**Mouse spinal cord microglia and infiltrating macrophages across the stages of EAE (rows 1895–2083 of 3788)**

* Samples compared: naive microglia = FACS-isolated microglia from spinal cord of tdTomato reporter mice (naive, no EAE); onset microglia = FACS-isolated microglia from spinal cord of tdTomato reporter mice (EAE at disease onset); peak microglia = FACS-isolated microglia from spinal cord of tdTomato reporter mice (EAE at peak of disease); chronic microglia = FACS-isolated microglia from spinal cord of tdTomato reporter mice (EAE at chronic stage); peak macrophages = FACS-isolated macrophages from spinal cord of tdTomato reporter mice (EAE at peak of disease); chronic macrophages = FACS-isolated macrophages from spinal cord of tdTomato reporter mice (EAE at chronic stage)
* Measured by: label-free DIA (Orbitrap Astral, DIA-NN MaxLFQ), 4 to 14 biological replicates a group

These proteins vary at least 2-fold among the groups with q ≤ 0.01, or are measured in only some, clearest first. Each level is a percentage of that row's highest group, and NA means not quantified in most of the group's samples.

| Gene name | Description | naive microglia | onset microglia | peak microglia | chronic microglia | peak macrophages | chronic macrophages |
| --- | --- | --- | --- | --- | --- | --- | --- |
| Gatd3 | Glutamine amidotransferase-like class 1 domain-containing protein 3, mitochondrial | 89 | 79 | 87 | 100 | 62 | 46 |
| Fbl | rRNA 2'-O-methyltransferase fibrillarin | 77 | 100 | 69 | 71 | 46 | 47 |
| Taf6 | Transcription initiation factor TFIID subunit 6 | 82 | 100 | 45 | 47 | 39 | 49 |
| Ccar2 | Cell cycle and apoptosis regulator protein 2 | 79 | 100 | 53 | 58 | 45 | 47 |
| Nefl | Neurofilament light polypeptide | 22 | 23 | 39 | 100 | 60 | 40 |
| Psma2 | Proteasome subunit alpha type-2 | 66 | 69 | 65 | 50 | 34 | 100 |
| Rpl36 | Large ribosomal subunit protein eL36 | 29 | 34 | 78 | 56 | 100 | 28 |
| Extl2 | Exostosin-like 2 | 55 | 55 | 100 | 91 | 61 | 38 |
| Erbin | Erbin | 55 | 48 | 64 | 44 | 90 | 100 |
| Nt5c | 5'(3')-deoxyribonucleotidase, cytosolic type | 24 | 26 | 52 | 46 | 100 | 34 |
| Bcr | Breakpoint cluster region protein | 43 | 42 | 58 | 48 | 100 | 84 |
| Snrnp27 | U4/U6.U5 small nuclear ribonucleoprotein 27 kDa protein | 100 | 91 | 40 | 55 | 31 | 58 |
| Phf23 | PHD finger protein 23 | 76 | 100 | 34 | 34 | 27 | 76 |
| Pgm2l1 | Glucose 1,6-bisphosphate synthase | 100 | 88 | 48 | 63 | 75 | 94 |
| Prpf39 | Pre-mRNA-processing factor 39 | 91 | 100 | 63 | 71 | 48 | 50 |
| Rpl32 | Large ribosomal subunit protein eL32 | 32 | 31 | 86 | 61 | 100 | 30 |
| Pbrm1 | Protein polybromo-1 | 81 | 100 | 49 | 45 | 40 | 52 |
| Ptbp1 | Polypyrimidine tract-binding protein 1 | 75 | 100 | 40 | 46 | 41 | 57 |
| Lacc1 | Purine nucleoside phosphorylase LACC1 | 59 | 63 | 100 | 91 | 51 | 41 |
| Naga | Alpha-N-acetylgalactosaminidase | 77 | 75 | 44 | 100 | 43 | 51 |
| Galnt3 | Polypeptide N-acetylgalactosaminyltransferase 3 | 82 | 66 | 100 | 94 | 42 | 46 |
| Hibadh | 3-hydroxyisobutyrate dehydrogenase, mitochondrial | 56 | 61 | 78 | 100 | 83 | 37 |
| Mcts1 | Malignant T-cell-amplified sequence 1 | 50 | 48 | 72 | 100 | 66 | 32 |
| Bcl7b | B-cell CLL/lymphoma 7 protein family member B | 97 | 100 | 29 | 47 | 35 | 64 |
| Znf532 | Zinc finger protein 532 | 100 | 79 | 27 | 36 | NA | NA |
| Slc1a2 | Excitatory amino acid transporter 2 | 100 | 61 | 48 | 42 | 16 | 20 |
| Atp5pd | ATP synthase peripheral stalk subunit d, mitochondrial | 60 | 56 | 90 | 100 | 72 | 42 |
| Eef1e1 | Eukaryotic translation elongation factor 1 epsilon-1 | 31 | 25 | 57 | 66 | 100 | 43 |
| Thada | tRNA (32-2'-O)-methyltransferase regulator THADA | 54 | 49 | 92 | 67 | 95 | 100 |
| Ctsh | Pro-cathepsin H | 38 | 36 | 60 | 100 | 68 | 53 |
| Traf3ip3 | TRAF3-interacting JNK-activating modulator | 45 | 39 | 34 | 41 | 100 | 51 |
| Pip5k1a | Phosphatidylinositol 4-phosphate 5-kinase type-1 alpha | 38 | 41 | 63 | 44 | 100 | 92 |
| Arhgap31 | Rho GTPase-activating protein 31 | 64 | 57 | 49 | 41 | 99 | 100 |
| Adam23 | Disintegrin and metalloproteinase domain-containing protein 23 | 54 | 53 | 100 | 74 | 22 | 29 |
| Hgsnat | Heparan-alpha-glucosaminide N-acetyltransferase | 63 | 54 | 78 | 44 | 100 | 87 |
| Serpinb6 | Serpin B6 | 100 | 66 | 40 | 84 | 26 | 45 |
| Thoc1 | THO complex subunit 1 | 87 | 100 | 54 | 52 | 47 | 47 |
| Ttf2 | Transcription termination factor 2 | 50 | 48 | 92 | 54 | 97 | 100 |
| Nek3 | Serine/threonine-protein kinase Nek3 | 100 | 61 | 41 | 62 | 32 | NA |
| Uba3 | NEDD8-activating enzyme E1 catalytic subunit | 99 | 100 | 55 | 67 | 44 | 64 |
| Rbm22 | Pre-mRNA-splicing factor RBM22 | 75 | 100 | 64 | 82 | 63 | 45 |
| Lnpep | Leucyl-cystinyl aminopeptidase | 45 | 49 | 67 | 70 | 83 | 100 |
| Gtf3c1 | General transcription factor 3C polypeptide 1 | 75 | 100 | 50 | 59 | 46 | 49 |
| Ylpm1 | YLP motif-containing protein 1 | 84 | 100 | 67 | 77 | 56 | 44 |
| Isca1 | Iron-sulfur cluster assembly 1 homolog, mitochondrial | 73 | 72 | 100 | 90 | 78 | 39 |
| Tmem175 | Endosomal/lysosomal proton channel TMEM175 | 92 | 100 | 70 | 92 | 38 | 46 |
| Mdm1 | Nuclear protein MDM1 | 96 | 100 | NA | 42 | 30 | 39 |
| Ndufa2 | NADH dehydrogenase [ubiquinone] 1 alpha subcomplex subunit 2 | 62 | 56 | 91 | 92 | 100 | 31 |
| Notch2 | Neurogenic locus notch homolog protein 2 | 46 | 40 | 54 | 52 | 100 | 98 |
| Senp6 | Sentrin-specific protease 6 | 81 | 100 | 38 | 47 | 38 | 41 |
| Srsf1 | Serine/arginine-rich splicing factor 1 | 85 | 100 | 45 | 57 | 40 | 58 |
| Crebrf | CREB3 regulatory factor | 87 | 100 | 28 | 48 | 22 | NA |
| Mark2 | Serine/threonine-protein kinase MARK2 | 60 | 57 | 60 | 49 | 91 | 100 |
| Tns1 | Tensin-1 | 100 | 75 | 54 | 93 | 29 | 41 |
| Pak1 | Serine/threonine-protein kinase PAK 1 | 47 | 40 | 57 | 56 | 75 | 100 |
| Acss2 | Acetyl-coenzyme A synthetase, cytoplasmic | 79 | 65 | 38 | 57 | 98 | 100 |
| Selplg | P-selectin glycoprotein ligand 1 | 100 | 67 | 36 | 35 | 23 | 31 |
| Kif2c | Kinesin-like protein KIF2C | 25 | 25 | 100 | 16 | 25 | 25 |
| Tbc1d15 | TBC1 domain family member 15 | 53 | 50 | 61 | 65 | 70 | 100 |
| Atat1 | Alpha-tubulin N-acetyltransferase 1 | 100 | NA | 34 | 49 | 20 | NA |
| Ctbp1 | C-terminal-binding protein 1 | 82 | 100 | 65 | 85 | 63 | 43 |
| Tlr13 | Toll-like receptor 13 | 67 | 69 | 100 | 76 | 58 | 46 |
| Chst7 | Carbohydrate sulfotransferase 7 | 100 | 79 | 37 | 44 | NA | NA |
| Ppard | Peroxisome proliferator-activated receptor delta | 100 | 81 | 54 | 23 | 26 | 62 |
| Phf11 | PHD finger protein 11 | 35 | 34 | 100 | 50 | 57 | 35 |
| Tcof1 | Treacle protein | 77 | 100 | 27 | 39 | 34 | 56 |
| Rpl7l1 | Large ribosomal subunit protein uL30-like 1 | 69 | 76 | 82 | 100 | 83 | 44 |
| Mmut | Methylmalonyl-CoA mutase, mitochondrial | 97 | 100 | 80 | 85 | 36 | 62 |
| Aco2 | Aconitate hydratase, mitochondrial | 82 | 75 | 98 | 100 | 50 | 47 |
| Ptbp3 | Polypyrimidine tract-binding protein 3 | 76 | 91 | 45 | 50 | 69 | 100 |
| Hnrnph1 | Heterogeneous nuclear ribonucleoprotein H | 99 | 100 | 43 | 56 | 38 | 41 |
| Kiaa1671 | Uncharacterized protein KIAA1671 | NA | NA | NA | NA | 26 | 100 |
| Manf | Mesencephalic astrocyte-derived neurotrophic factor | 46 | 40 | 100 | 54 | 84 | 35 |
| Eif1ad | Probable RNA-binding protein EIF1AD | 44 | 27 | 100 | 38 | 48 | 65 |
| Myo1e | Unconventional myosin-Ie | 42 | 40 | 89 | 89 | 100 | 81 |
| Rbm19 | Probable RNA-binding protein 19 | 81 | 100 | 58 | 63 | 42 | 51 |
| Gbe1 | 1,4-alpha-glucan-branching enzyme | 93 | 100 | 45 | 57 | 52 | 75 |
| Thbs1 | Thrombospondin-1 | 61 | 74 | 45 | 28 | 89 | 100 |
| Srsf3 | Serine/arginine-rich splicing factor 3 | 77 | 100 | 37 | 53 | 27 | 59 |
| Erp29 | Endoplasmic reticulum resident protein 29 | 45 | 42 | 100 | 84 | 96 | 42 |
| Churc1 | Protein Churchill | 30 | 20 | 100 | 28 | 61 | NA |
| Nup133 | Nuclear pore complex protein Nup133 | 90 | 100 | 51 | 67 | 45 | 65 |
| Mapk8 | Mitogen-activated protein kinase 8 | 39 | NA | 43 | 36 | 100 | 66 |
| Btf3 | Transcription factor BTF3 | 41 | 43 | 58 | 33 | 50 | 100 |
| Phf5a | PHD finger-like domain-containing protein 5A | 65 | 100 | 47 | 66 | 49 | 39 |
| Q8WUR0 | Protein C19orf12 homolog | 27 | 29 | 80 | 51 | 100 | 41 |
| Evi2a | Protein EVI2A | 87 | 97 | 35 | 38 | 58 | 100 |
| P4hb | Protein disulfide-isomerase | 37 | 42 | 100 | 62 | 97 | 52 |
| Bcat1 | Branched-chain-amino-acid aminotransferase, cytosolic | 75 | 57 | 98 | 100 | 35 | NA |
| Rab33b | Ras-related protein Rab-33B | 74 | 84 | 38 | 40 | 30 | 100 |
| Nono | Non-POU domain-containing octamer-binding protein | 78 | 100 | 52 | 48 | 43 | 47 |
| Irf2bpl | Probable E3 ubiquitin-protein ligase IRF2BPL | 94 | 100 | 82 | 67 | 33 | 31 |
| Tefm | Transcription elongation factor, mitochondrial | 67 | 52 | 79 | 100 | 42 | 52 |
| Ly9 | T-lymphocyte surface antigen Ly-9 | 48 | 42 | 73 | 100 | 60 | 89 |
| Snrnp200 | U5 small nuclear ribonucleoprotein 200 kDa helicase | 83 | 100 | 51 | 59 | 46 | 65 |
| Ppp1r14b | Protein phosphatase 1 regulatory subunit 14B | 84 | 100 | 58 | 34 | 36 | 36 |
| Lmnb1 | Lamin-B1 | 82 | 100 | 38 | 48 | 50 | 82 |
| Sash1 | SAM and SH3 domain-containing protein 1 | 38 | 34 | 49 | 38 | 100 | 70 |
| Mov10 | Putative helicase MOV-10 | 44 | 40 | 100 | 91 | 88 | 81 |
| Pogk | Pogo transposable element with KRAB domain | 35 | 100 | 23 | 30 | 17 | NA |
| Shkbp1 | SH3KBP1-binding protein 1 | 42 | 48 | 74 | 48 | 100 | 90 |
| Pold1 | DNA polymerase delta catalytic subunit | 50 | 61 | 74 | 49 | 75 | 100 |
| Aldh9a1 | 4-trimethylaminobutyraldehyde dehydrogenase | 92 | 89 | 49 | 69 | 92 | 100 |
| Gnai3 | Guanine nucleotide-binding protein G(i) subunit alpha-3 | 81 | 82 | 45 | 51 | 53 | 100 |
| Cltc | Clathrin heavy chain 1 | 100 | 81 | 67 | 77 | 46 | 61 |
| Rmdn2 | Regulator of microtubule dynamics protein 2 | 55 | 55 | 90 | 100 | 42 | NA |
| Fchsd2 | F-BAR and double SH3 domains protein 2 | 81 | 71 | 100 | 64 | 44 | 48 |
| Sh3glb1 | Endophilin-B1 | 74 | 70 | 83 | 100 | 68 | 39 |
| Spire1 | Protein spire homolog 1 | 81 | 100 | 98 | 77 | 34 | 44 |
| Trim34a | E3 ubiquitin-protein ligase TRIM34A | 47 | 48 | 87 | 96 | 99 | 100 |
| Dhx32 | Putative pre-mRNA-splicing factor ATP-dependent RNA helicase DHX32 | 66 | 34 | 100 | 75 | 41 | NA |
| Exosc5 | Exosome complex component RRP46 | 73 | 100 | 50 | 62 | 38 | 54 |
| Tle3 | Transducin-like enhancer protein 3 | 90 | 100 | 42 | 45 | 52 | 82 |
| Erf | ETS domain-containing transcription factor ERF | 100 | 67 | 44 | 49 | 29 | NA |
| Itpr3 | Inositol 1,4,5-trisphosphate-gated calcium channel ITPR3 | 82 | 76 | 62 | 49 | 89 | 100 |
| Tmem104 | Transmembrane protein 104 | 53 | 59 | 71 | 100 | 44 | 46 |
| Htra2 | Serine protease HTRA2, mitochondrial | 57 | 53 | 61 | 100 | 71 | 43 |
| Stoml2 | Stomatin-like protein 2, mitochondrial | 41 | 45 | 76 | 81 | 100 | 44 |
| Trim33 | E3 ubiquitin-protein ligase TRIM33 | 82 | 100 | 48 | 50 | 45 | 52 |
| Taf5 | Transcription initiation factor TFIID subunit 5 | 83 | 100 | 44 | 52 | 50 | 60 |
| Rcbtb2 | RCC1 and BTB domain-containing protein 2 | 93 | 100 | 57 | 63 | 48 | 52 |
| Csnk1d | Casein kinase I isoform delta | 100 | 86 | 61 | 64 | 46 | 63 |
| Rin2 | Ras and Rab interactor 2 | 100 | 88 | 70 | 78 | 48 | 52 |
| Psmb9 | Proteasome subunit beta type-9 | 43 | 60 | 53 | 44 | 32 | 100 |
| Brf1 | Transcription factor IIIB 90 kDa subunit | 100 | 100 | 60 | 59 | 47 | 44 |
| Agap1 | Arf-GAP with GTPase, ANK repeat and PH domain-containing protein 1 | 32 | 53 | 46 | 31 | 100 | 75 |
| Galk2 | N-acetylgalactosamine kinase | 97 | 100 | 55 | 96 | 47 | 62 |
| Atpaf1 | ATP synthase mitochondrial F1 complex assembly factor 1 | 53 | 50 | 99 | 100 | 62 | 59 |
| Plaur | Urokinase plasminogen activator surface receptor | NA | NA | NA | 23 | 80 | 100 |
| Rac1 | Ras-related C3 botulinum toxin substrate 1 | 95 | 100 | 45 | 61 | 49 | 86 |
| C1rl | Complement C1r subcomponent-like protein | NA | NA | 60 | 31 | 100 | 46 |
| Sting1 | Stimulator of interferon genes protein | 100 | 90 | 86 | 60 | 38 | 55 |
| Hpse | Heparanase | NA | NA | 50 | 37 | 100 | 94 |
| Wbp2 | WW domain-binding protein 2 | 56 | 73 | 76 | 100 | 49 | 34 |
| Pgap1 | GPI inositol-deacylase | 43 | 43 | 71 | 100 | 48 | 54 |
| Parl | Presenilin-associated rhomboid-like protein, mitochondrial | 43 | 39 | 77 | 49 | 100 | 86 |
| Rnps1 | RNA-binding protein with serine-rich domain 1 | 73 | 100 | 44 | 58 | 37 | 51 |
| Zc3h18 | Zinc finger CCCH domain-containing protein 18 | 100 | 99 | 54 | 64 | 46 | 57 |
| Stag2 | Cohesin subunit SA-2 | 91 | 100 | 48 | 65 | 54 | 57 |
| Safb | Scaffold attachment factor B1 | 82 | 100 | 38 | 41 | 42 | 63 |
| Ezh1 | Histone-lysine N-methyltransferase EZH1 | 100 | 88 | 39 | 55 | 41 | 48 |
| Pde1b | Dual specificity calcium/calmodulin-dependent 3',5'-cyclic nucleotide phosphodiesterase 1B | NA | NA | 32 | 47 | 45 | 100 |
| Ctnnd2 | Catenin delta-2 | 32 | NA | 39 | 37 | 60 | 100 |
| Vasp | Vasodilator-stimulated phosphoprotein | 40 | 35 | 54 | 55 | 100 | 70 |
| Flvcr1 | Choline/ethanolamine transporter FLVCR1 | NA | NA | 48 | 36 | 100 | 90 |
| Mettl2 | tRNA N(3)-cytidine methyltransferase METTL2 | 38 | 54 | 80 | 61 | 100 | 80 |
| Dnaja1 | DnaJ homolog subfamily A member 1 | 48 | 35 | 71 | 45 | 100 | 48 |
| Map2k6 | Dual specificity mitogen-activated protein kinase kinase 6 | 100 | 96 | 47 | 63 | 49 | 72 |
| Ddx42 | ATP-dependent RNA helicase DDX42 | 80 | 100 | 51 | 48 | 44 | 55 |
| Dram2 | DNA damage-regulated autophagy modulator protein 2 | 41 | 64 | 66 | 100 | 30 | NA |
| Nucks1 | Nuclear ubiquitous casein and cyclin-dependent kinase substrate 1 | 85 | 100 | 35 | 44 | 27 | 63 |
| Igfbp3 | Insulin-like growth factor-binding protein 3 | NA | 17 | 100 | NA | 49 | NA |
| Lsm2 | U6 snRNA-associated Sm-like protein LSm2 | 91 | 78 | 86 | 100 | 75 | 40 |
| Ndufs1 | NADH-ubiquinone oxidoreductase 75 kDa subunit, mitochondrial | 99 | 92 | 95 | 100 | 48 | 62 |
| Rbms1 | RNA-binding motif, single-stranded-interacting protein 1 | NA | NA | 34 | 24 | 100 | 66 |
| Polr2a | DNA-directed RNA polymerase II subunit RPB1 | 81 | 100 | 45 | 53 | 48 | 61 |
| Pspc1 | Paraspeckle component 1 | 82 | 100 | 66 | 96 | 69 | 47 |
| Etfb | Electron transfer flavoprotein subunit beta | 46 | 46 | 72 | 97 | 100 | 40 |
| Rps20 | Small ribosomal subunit protein uS10 | 37 | 39 | 83 | 62 | 100 | 41 |
| Gnb2 | Guanine nucleotide-binding protein G(I)/G(S)/G(T) subunit beta-2 | 93 | 81 | 36 | 58 | 37 | 100 |
| Mroh1 | Maestro heat-like repeat-containing protein family member 1 | 34 | 37 | 82 | 73 | 100 | 73 |
| Golph3l | Golgi phosphoprotein 3-like | 33 | 32 | 53 | 39 | 100 | 41 |
| Clec4a | C-type lectin domain family 4 member A | 82 | 71 | 34 | 31 | 51 | 100 |
| Nup43 | Nucleoporin Nup43 | 89 | 94 | 76 | 100 | 62 | 45 |
| Dock1 | Dedicator of cytokinesis protein 1 | 100 | 88 | 45 | 55 | 84 | 93 |
| Csnk1g1 | Casein kinase I isoform gamma-1 | 54 | 50 | 56 | 54 | 74 | 100 |
| Fam133b | Protein FAM133B | 100 | 99 | 32 | 65 | 32 | 57 |
| Cd37 | Leukocyte antigen CD37 | 100 | 91 | 70 | 75 | 35 | 48 |
| Prps2 | Ribose-phosphate pyrophosphokinase 2 | 100 | 85 | 73 | 61 | 38 | 73 |
| Gpt2 | Alanine aminotransferase 2 | 79 | 75 | 100 | 83 | 28 | NA |
| Atp6v1d | V-type proton ATPase subunit D | 35 | 37 | 64 | 63 | 100 | 60 |
| Atg16l2 | Protein Atg16l2 | 38 | NA | 50 | 35 | 100 | 95 |
| Gfpt1 | Glutamine--fructose-6-phosphate aminotransferase [isomerizing] 1 | 38 | 45 | 64 | 67 | 55 | 100 |
| Rab4a | Ras-related protein Rab-4A | 100 | 95 | 37 | 64 | NA | NA |
| Akt3 | RAC-gamma serine/threonine-protein kinase | 48 | 49 | 58 | 57 | 99 | 100 |
| Otulinl | Inactive ubiquitin thioesterase OTULINL | 98 | 100 | 67 | 92 | 46 | 76 |
| Fam91a1 | Protein FAM91A1 | 100 | 95 | 72 | 75 | 46 | 54 |
| Fbxo30 | F-box only protein 30 | 43 | 39 | 45 | 42 | 100 | 87 |
| Atp5po | ATP synthase peripheral stalk subunit OSCP, mitochondrial | 62 | 55 | 90 | 86 | 100 | 42 |
| Gnai2 | Guanine nucleotide-binding protein G(i) subunit alpha-2 | 100 | 100 | 51 | 65 | 42 | 93 |
| Arl6ip6 | ADP-ribosylation factor-like protein 6-interacting protein 6 | 84 | 100 | 53 | 44 | 91 | 96 |
| Msh6 | DNA mismatch repair protein Msh6 | 59 | 81 | 61 | 44 | 71 | 100 |
| Selenoh | Selenoprotein H | 33 | 37 | 71 | 100 | 73 | 38 |
| Tardbp | TAR DNA-binding protein 43 | 83 | 100 | 60 | 68 | 53 | 48 |
| Il3ra | Interleukin-3 receptor subunit alpha | NA | NA | 27 | 34 | 73 | 100 |
| Hps3 | BLOC-2 complex member HPS3 | 54 | 46 | 84 | 90 | 94 | 100 |
| Polr3c | DNA-directed RNA polymerase III subunit RPC3 | 92 | 100 | 56 | 67 | 41 | 53 |
| Coq8a | Atypical kinase COQ8A, mitochondrial | 61 | 55 | 49 | 100 | 37 | 64 |
| R3hcc1l | Coiled-coil domain-containing protein R3HCC1L | 43 | 47 | 63 | 38 | 88 | 100 |